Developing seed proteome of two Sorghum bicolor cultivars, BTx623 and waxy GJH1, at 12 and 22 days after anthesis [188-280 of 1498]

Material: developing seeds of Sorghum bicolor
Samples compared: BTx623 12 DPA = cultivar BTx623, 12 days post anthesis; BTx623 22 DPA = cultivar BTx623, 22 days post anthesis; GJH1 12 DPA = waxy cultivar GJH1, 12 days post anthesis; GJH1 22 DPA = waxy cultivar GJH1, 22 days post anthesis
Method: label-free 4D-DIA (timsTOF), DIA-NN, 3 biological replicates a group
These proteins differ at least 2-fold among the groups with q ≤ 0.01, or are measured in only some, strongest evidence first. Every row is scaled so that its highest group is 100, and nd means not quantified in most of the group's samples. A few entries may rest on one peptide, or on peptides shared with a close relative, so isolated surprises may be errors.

SORBI_3010G008200, Bifunctional inhibitor/plant lipid transfer protein/seed storage helical domain-containing protein [A0A194YGN0]; BTx623 12 DPA = 100, BTx623 22 DPA = 12, GJH1 12 DPA = 23, GJH1 22 DPA = 15
SORBI_3010G041900, Dehydrin [C5Z4B8]; BTx623 12 DPA = 8, BTx623 22 DPA = 100, GJH1 12 DPA = nd, GJH1 22 DPA = nd
SORBI_3003G359100, Sedoheptulose-1,7-bisphosphatase, chloroplastic [C5XPV6]; BTx623 12 DPA = 100, BTx623 22 DPA = 43, GJH1 12 DPA = 58, GJH1 22 DPA = 19
SORBI_3006G143600, Caleosin [C5YBZ6]; BTx623 12 DPA = 14, BTx623 22 DPA = 64, GJH1 12 DPA = 27, GJH1 22 DPA = 100
SORBI_3001G181600, Uncharacterized protein [A0A1B6QJL0]; BTx623 12 DPA = 9, BTx623 22 DPA = 61, GJH1 12 DPA = 15, GJH1 22 DPA = 100
SORBI_3009G231500, DUF679 domain membrane protein 7 [C5YVJ1]; BTx623 12 DPA = 25, BTx623 22 DPA = 100, GJH1 12 DPA = 5, GJH1 22 DPA = 15
SORBI_3001G189000, Peroxidase [A0A1B6QJR7]; BTx623 12 DPA = 100, BTx623 22 DPA = 23, GJH1 12 DPA = 32, GJH1 22 DPA = 15
SORBI_3007G027200, Glycosyltransferase [C5YMV6]; BTx623 12 DPA = 100, BTx623 22 DPA = 47, GJH1 12 DPA = 8, GJH1 22 DPA = 7
SORBI_3010G101300, Pyruvate dehydrogenase E1 component subunit alpha [C5Z7K8]; BTx623 12 DPA = 15, BTx623 22 DPA = 99, GJH1 12 DPA = 23, GJH1 22 DPA = 100
psbF, Cytochrome b559 subunit beta [A1E9U0]; BTx623 12 DPA = 100, BTx623 22 DPA = 38, GJH1 12 DPA = 61, GJH1 22 DPA = 12
SORBI_3005G082700, Enoyl reductase (ER) domain-containing protein [A0A1Z5RI82]; BTx623 12 DPA = 13, BTx623 22 DPA = 11, GJH1 12 DPA = 53, GJH1 22 DPA = 100
SORBI_3004G171500, BHLH domain-containing protein [C5XU50]; BTx623 12 DPA = 100, BTx623 22 DPA = 66, GJH1 12 DPA = 26, GJH1 22 DPA = 13
SORBI_3009G009900, Uncharacterized protein [C5YYF5]; BTx623 12 DPA = 10, BTx623 22 DPA = 50, GJH1 12 DPA = 27, GJH1 22 DPA = 100
SORBI_3007G004700, Ferredoxin [C5YLG3]; BTx623 12 DPA = 100, BTx623 22 DPA = 45, GJH1 12 DPA = 65, GJH1 22 DPA = 18
SORBI_3003G241400, Seed maturation protein PM41 [C5XF97]; BTx623 12 DPA = 10, BTx623 22 DPA = 78, GJH1 12 DPA = 41, GJH1 22 DPA = 100
SORBI_3002G242300, Caffeoyl-CoA O-methyltransferase [C5X3S7]; BTx623 12 DPA = 11, BTx623 22 DPA = 66, GJH1 12 DPA = 15, GJH1 22 DPA = 100
SORBI_3004G335500, Carboxypeptidase [A0A194YSZ1]; BTx623 12 DPA = 7, BTx623 22 DPA = 84, GJH1 12 DPA = 31, GJH1 22 DPA = 100
SORBI_3002G416100, Uncharacterized protein [C5X5J7]; BTx623 12 DPA = nd, BTx623 22 DPA = 100, GJH1 12 DPA = 6, GJH1 22 DPA = 69
SORBI_3001G418600, Uncharacterized protein [C5WPE1]; BTx623 12 DPA = 11, BTx623 22 DPA = 100, GJH1 12 DPA = 41, GJH1 22 DPA = 84
SORBI_3007G059200, Uncharacterized protein [A0A1Z5R9A7]; BTx623 12 DPA = 15, BTx623 22 DPA = 100, GJH1 12 DPA = 28, GJH1 22 DPA = 73
SORBI_3003G144500, Uncharacterized protein [A0A1B6Q364]; BTx623 12 DPA = 11, BTx623 22 DPA = 100, GJH1 12 DPA = 15, GJH1 22 DPA = 92
SORBI_3001G166500, Fe2OG dioxygenase domain-containing protein [A0A1B6QJC4]; BTx623 12 DPA = 27, BTx623 22 DPA = 17, GJH1 12 DPA = 36, GJH1 22 DPA = 100
SORBI_3001G527000, PsbP C-terminal domain-containing protein [A0A1Z5SC76]; BTx623 12 DPA = 100, BTx623 22 DPA = 71, GJH1 12 DPA = 48, GJH1 22 DPA = 20
SORBI_3004G093200, hydroperoxide dehydratase [C5XY31]; BTx623 12 DPA = 100, BTx623 22 DPA = 23, GJH1 12 DPA = 45, GJH1 22 DPA = 12
SORBI_3003G419300, Peptidase A1 domain-containing protein [C5XHP7]; BTx623 12 DPA = 11, BTx623 22 DPA = 100, GJH1 12 DPA = 14, GJH1 22 DPA = 81
SORBI_3001G349800, Phospholipase D [A0A1B6QMR6]; BTx623 12 DPA = 13, BTx623 22 DPA = 29, GJH1 12 DPA = 46, GJH1 22 DPA = 100
SORBI_3005G055300, Tropinone reductase [C5Y5Q0]; BTx623 12 DPA = 12, BTx623 22 DPA = 100, GJH1 12 DPA = nd, GJH1 22 DPA = 45
SORBI_3004G164800, Poly [ADP-ribose] polymerase [A0A194YQ61]; BTx623 12 DPA = 12, BTx623 22 DPA = 100, GJH1 12 DPA = 19, GJH1 22 DPA = 80
SORBI_3003G419500, Peptidase A1 domain-containing protein [C5XHP9]; BTx623 12 DPA = 13, BTx623 22 DPA = 54, GJH1 12 DPA = 31, GJH1 22 DPA = 100
SORBI_3002G107400, FAD-binding PCMH-type domain-containing protein [A0A1W0W3A8]; BTx623 12 DPA = 15, BTx623 22 DPA = 63, GJH1 12 DPA = 29, GJH1 22 DPA = 100
SORBI_3009G046600, Stress-related protein [C5Z060]; BTx623 12 DPA = 20, BTx623 22 DPA = 31, GJH1 12 DPA = 50, GJH1 22 DPA = 100
SORBI_3010G261200, Bifunctional inhibitor/plant lipid transfer protein/seed storage helical domain-containing protein [A0A1W0VUZ9]; BTx623 12 DPA = 16, BTx623 22 DPA = 8, GJH1 12 DPA = 100, GJH1 22 DPA = 64
SORBI_3002G121300, Serine carboxypeptidase-like 19 [C5X515]; BTx623 12 DPA = 16, BTx623 22 DPA = 59, GJH1 12 DPA = 27, GJH1 22 DPA = 100
SORBI_3003G385900, Lipoxygenase [C5XES7]; BTx623 12 DPA = 100, BTx623 22 DPA = 14, GJH1 12 DPA = 12, GJH1 22 DPA = nd
SORBI_3004G228900, SHSP domain-containing protein [C5XYB0]; BTx623 12 DPA = 16, BTx623 22 DPA = 100, GJH1 12 DPA = 99, GJH1 22 DPA = 26
SORBI_3008G063100, Thioredoxin domain-containing protein [C5YT85]; BTx623 12 DPA = 100, BTx623 22 DPA = 36, GJH1 12 DPA = 48, GJH1 22 DPA = 17
SORBI_3005G186400, Patatin [C5Y6D9]; BTx623 12 DPA = 100, BTx623 22 DPA = 21, GJH1 12 DPA = 32, GJH1 22 DPA = 20
SORBI_3009G130700, TPM domain-containing protein [C5YXM9]; BTx623 12 DPA = 100, BTx623 22 DPA = 55, GJH1 12 DPA = 71, GJH1 22 DPA = 19
SORBI_3002G055700, GH18 domain-containing protein [C5XB39]; BTx623 12 DPA = 14, BTx623 22 DPA = 37, GJH1 12 DPA = 43, GJH1 22 DPA = 100
SORBI_3001G492000, Uncharacterized protein [C5WWS5]; BTx623 12 DPA = 8, BTx623 22 DPA = 98, GJH1 12 DPA = 12, GJH1 22 DPA = 100
SORBI_3001G109000, Uncharacterized protein [C5WMW4]; BTx623 12 DPA = 3, BTx623 22 DPA = 100, GJH1 12 DPA = 7, GJH1 22 DPA = 79
SORBI_3003G431700, Ferredoxin--NADP reductase, chloroplastic [C5XIJ3]; BTx623 12 DPA = 100, BTx623 22 DPA = 39, GJH1 12 DPA = 53, GJH1 22 DPA = 18
SORBI_3006G127100, Malate synthase [A0A1B6PLP6]; BTx623 12 DPA = 16, BTx623 22 DPA = 57, GJH1 12 DPA = 18, GJH1 22 DPA = 100
SORBI_3005G056400, Fructose-bisphosphate aldolase [C5Y5Q8]; BTx623 12 DPA = 100, BTx623 22 DPA = 29, GJH1 12 DPA = 47, GJH1 22 DPA = 16
SORBI_3001G059800, Cupin type-1 domain-containing protein [A0A1Z5S4J3]; BTx623 12 DPA = 12, BTx623 22 DPA = 100, GJH1 12 DPA = 23, GJH1 22 DPA = 98
SORBI_3010G156100, GDSL esterase/lipase [C5Z3Q1]; BTx623 12 DPA = 100, BTx623 22 DPA = 27, GJH1 12 DPA = 32, GJH1 22 DPA = 22
SORBI_3006G132400, chitinase [C5YBE9]; BTx623 12 DPA = 11, BTx623 22 DPA = 80, GJH1 12 DPA = 13, GJH1 22 DPA = 100
SORBI_3003G437800, Uncharacterized protein [A0A1B6Q8F5]; BTx623 12 DPA = 11, BTx623 22 DPA = 83, GJH1 12 DPA = 15, GJH1 22 DPA = 100
SORBI_3002G329500, Beta-amylase [A0A1B6QET0]; BTx623 12 DPA = 100, BTx623 22 DPA = 35, GJH1 12 DPA = 46, GJH1 22 DPA = 15
SORBI_3001G058800, Cysteine proteinase [C5WX88]; BTx623 12 DPA = 15, BTx623 22 DPA = 100, GJH1 12 DPA = 16, GJH1 22 DPA = 54
SORBI_3002G413200, Glycosyltransferase N-terminal domain-containing protein [C5X4Z0]; BTx623 12 DPA = 15, BTx623 22 DPA = 81, GJH1 12 DPA = 22, GJH1 22 DPA = 100
SORBI_3003G331700, Thaumatin-like protein [C5XN52]; BTx623 12 DPA = 15, BTx623 22 DPA = 85, GJH1 12 DPA = 36, GJH1 22 DPA = 100
SORBI_3006G160700, Beta-fructofuranosidase [A0A1Z5RE49]; BTx623 12 DPA = 12, BTx623 22 DPA = nd, GJH1 12 DPA = 33, GJH1 22 DPA = 100
SORBI_3009G017732, GST N-terminal domain-containing protein [A0A1Z5R0E4]; BTx623 12 DPA = 9, BTx623 22 DPA = 21, GJH1 12 DPA = 52, GJH1 22 DPA = 100
SORBI_3002G089500, Knottins-like domain-containing protein [C5X207]; BTx623 12 DPA = 100, BTx623 22 DPA = 57, GJH1 12 DPA = 23, GJH1 22 DPA = 17
SORBI_3001G203100, Uncharacterized protein [C5WWF5]; BTx623 12 DPA = 14, BTx623 22 DPA = 72, GJH1 12 DPA = 100, GJH1 22 DPA = 59
SORBI_3006G227000, NAD-dependent epimerase/dehydratase domain-containing protein [A0A1B6PND9]; BTx623 12 DPA = 8, BTx623 22 DPA = nd, GJH1 12 DPA = 100, GJH1 22 DPA = 56
SORBI_3002G119500, Uncharacterized protein [A0A1W0W3H4]; BTx623 12 DPA = 100, BTx623 22 DPA = 30, GJH1 12 DPA = 39, GJH1 22 DPA = 9
SORBI_3002G322000, Sugar phosphate transporter domain-containing protein [A0A1W0W6J5]; BTx623 12 DPA = 100, BTx623 22 DPA = 10, GJH1 12 DPA = 25, GJH1 22 DPA = 10
SORBI_3001G030600, Glycosyltransferase [C5WUX8]; BTx623 12 DPA = 35, BTx623 22 DPA = 20, GJH1 12 DPA = 40, GJH1 22 DPA = 100
SORBI_3006G034300, transketolase [C5YDD1]; BTx623 12 DPA = 63, BTx623 22 DPA = 100, GJH1 12 DPA = 20, GJH1 22 DPA = 63
SORBI_3003G246400, Ribosomal protein L7/L12 C-terminal domain-containing protein [C5XFW9]; BTx623 12 DPA = 100, BTx623 22 DPA = 42, GJH1 12 DPA = 50, GJH1 22 DPA = 20
SORBI_3002G337600, Uncharacterized protein [C5XBI6]; BTx623 12 DPA = 100, BTx623 22 DPA = 23, GJH1 12 DPA = 69, GJH1 22 DPA = 16
SORBI_3010G129300, Peptidase A1 domain-containing protein [A0A194YIU7]; BTx623 12 DPA = 100, BTx623 22 DPA = 50, GJH1 12 DPA = 28, GJH1 22 DPA = 15
SORBI_3005G211500, Fibronectin type III-like domain-containing protein [C5Y7J9]; BTx623 12 DPA = 20, BTx623 22 DPA = 17, GJH1 12 DPA = 40, GJH1 22 DPA = 100
SORBI_3002G172700, glucose-6-phosphate 1-epimerase [C5X9W0]; BTx623 12 DPA = 53, BTx623 22 DPA = 18, GJH1 12 DPA = 98, GJH1 22 DPA = 100
SORBI_3007G068500, Tyrosinase copper-binding domain-containing protein [C5YIC4]; BTx623 12 DPA = 100, BTx623 22 DPA = 50, GJH1 12 DPA = 9, GJH1 22 DPA = 8
SORBI_3001G519800, Glyceraldehyde-3-phosphate dehydrogenase [A0A1B6QQR5]; BTx623 12 DPA = 100, BTx623 22 DPA = 65, GJH1 12 DPA = 58, GJH1 22 DPA = 24
SORBI_3009G009800, Subtilisin-chymotrypsin inhibitor-2A [C5YYF4]; BTx623 12 DPA = 30, BTx623 22 DPA = 100, GJH1 12 DPA = 14, GJH1 22 DPA = 44
SORBI_3001G508800, Beta-amylase [C5WYV3]; BTx623 12 DPA = 22, BTx623 22 DPA = 93, GJH1 12 DPA = 62, GJH1 22 DPA = 100
SORBI_3005G099000, GH18 domain-containing protein [C5Y1P4]; BTx623 12 DPA = 24, BTx623 22 DPA = 33, GJH1 12 DPA = 34, GJH1 22 DPA = 100
SORBI_3008G078900, Enoyl reductase (ER) domain-containing protein [C5YTT7]; BTx623 12 DPA = 31, BTx623 22 DPA = 100, GJH1 12 DPA = 24, GJH1 22 DPA = 87
SORBI_3001G372500, UDP-glucose 4-epimerase [C5WZT3]; BTx623 12 DPA = 20, BTx623 22 DPA = 71, GJH1 12 DPA = 28, GJH1 22 DPA = 100
SORBI_3009G046200, Peripheral-type benzodiazepine receptor [C5Z056]; BTx623 12 DPA = nd, BTx623 22 DPA = 100, GJH1 12 DPA = 12, GJH1 22 DPA = 93
SORBI_3006G211000, Protein ECERIFERUM 26-like [C5YFN3]; BTx623 12 DPA = 100, BTx623 22 DPA = 55, GJH1 12 DPA = 67, GJH1 22 DPA = 25
SORBI_3009G149800, Inhibitor I9 domain-containing protein [C5YYN1]; BTx623 12 DPA = 23, BTx623 22 DPA = 62, GJH1 12 DPA = 54, GJH1 22 DPA = 100
SORBI_3006G274200, Peptidase A1 domain-containing protein [C5YAZ3]; BTx623 12 DPA = 51, BTx623 22 DPA = 18, GJH1 12 DPA = 100, GJH1 22 DPA = 60
SORBI_3005G022600, Pectinesterase inhibitor domain-containing protein [A0A1Z5RGB7]; BTx623 12 DPA = 60, BTx623 22 DPA = 71, GJH1 12 DPA = 18, GJH1 22 DPA = 100
SORBI_3010G162000, Peroxidase [C5Z475]; BTx623 12 DPA = 81, BTx623 22 DPA = 100, GJH1 12 DPA = 13, GJH1 22 DPA = 38
petB, Cytochrome b6 [A1E9V4]; BTx623 12 DPA = 100, BTx623 22 DPA = 42, GJH1 12 DPA = 69, GJH1 22 DPA = 18
SORBI_3007G211400, Leucine-rich repeat-containing N-terminal plant-type domain-containing protein [C5YIS8]; BTx623 12 DPA = 41, BTx623 22 DPA = 100, GJH1 12 DPA = 16, GJH1 22 DPA = 59
SORBI_3003G350700, Uncharacterized protein [C5XPN2]; BTx623 12 DPA = 29, BTx623 22 DPA = 100, GJH1 12 DPA = 72, GJH1 22 DPA = 81
SORBI_3004G235200, ATP synthase delta chain, chloroplastic [C5XYR1]; BTx623 12 DPA = 100, BTx623 22 DPA = 41, GJH1 12 DPA = 53, GJH1 22 DPA = 22
SORBI_3001G264300, SHSP domain-containing protein [C5WNE0]; BTx623 12 DPA = 14, BTx623 22 DPA = 52, GJH1 12 DPA = nd, GJH1 22 DPA = 100
petD, Cytochrome b6-f complex subunit 4 [A1E9V5]; BTx623 12 DPA = 100, BTx623 22 DPA = 43, GJH1 12 DPA = 42, GJH1 22 DPA = 9
SORBI_3003G266600, phosphoethanolamine N-methyltransferase [C5XHH3]; BTx623 12 DPA = 100, BTx623 22 DPA = 62, GJH1 12 DPA = 61, GJH1 22 DPA = 23
SORBI_3006G093500, Uncharacterized protein [A0A1B6PL34]; BTx623 12 DPA = nd, BTx623 22 DPA = 100, GJH1 12 DPA = 12, GJH1 22 DPA = 82
SORBI_3005G186200, Patatin [C5Y6D5]; BTx623 12 DPA = 100, BTx623 22 DPA = 20, GJH1 12 DPA = 37, GJH1 22 DPA = 20
SORBI_3003G415300, Knottins-like domain-containing protein [A0A1B6Q825]; BTx623 12 DPA = 100, BTx623 22 DPA = 88, GJH1 12 DPA = 25, GJH1 22 DPA = 16
SORBI_3009G241900, Oleosin [C5YW34]; BTx623 12 DPA = 13, BTx623 22 DPA = 100, GJH1 12 DPA = 28, GJH1 22 DPA = 90
SORBI_3001G383100, hydroxyacylglutathione hydrolase [C5X1M7]; BTx623 12 DPA = 28, BTx623 22 DPA = 100, GJH1 12 DPA = 31, GJH1 22 DPA = 76
atpB, ATP synthase subunit beta, chloroplastic [A1E9T1]; BTx623 12 DPA = 100, BTx623 22 DPA = 39, GJH1 12 DPA = 67, GJH1 22 DPA = 26
SORBI_3002G055600, GH18 domain-containing protein [C5XB38]; BTx623 12 DPA = 17, BTx623 22 DPA = 32, GJH1 12 DPA = 45, GJH1 22 DPA = 100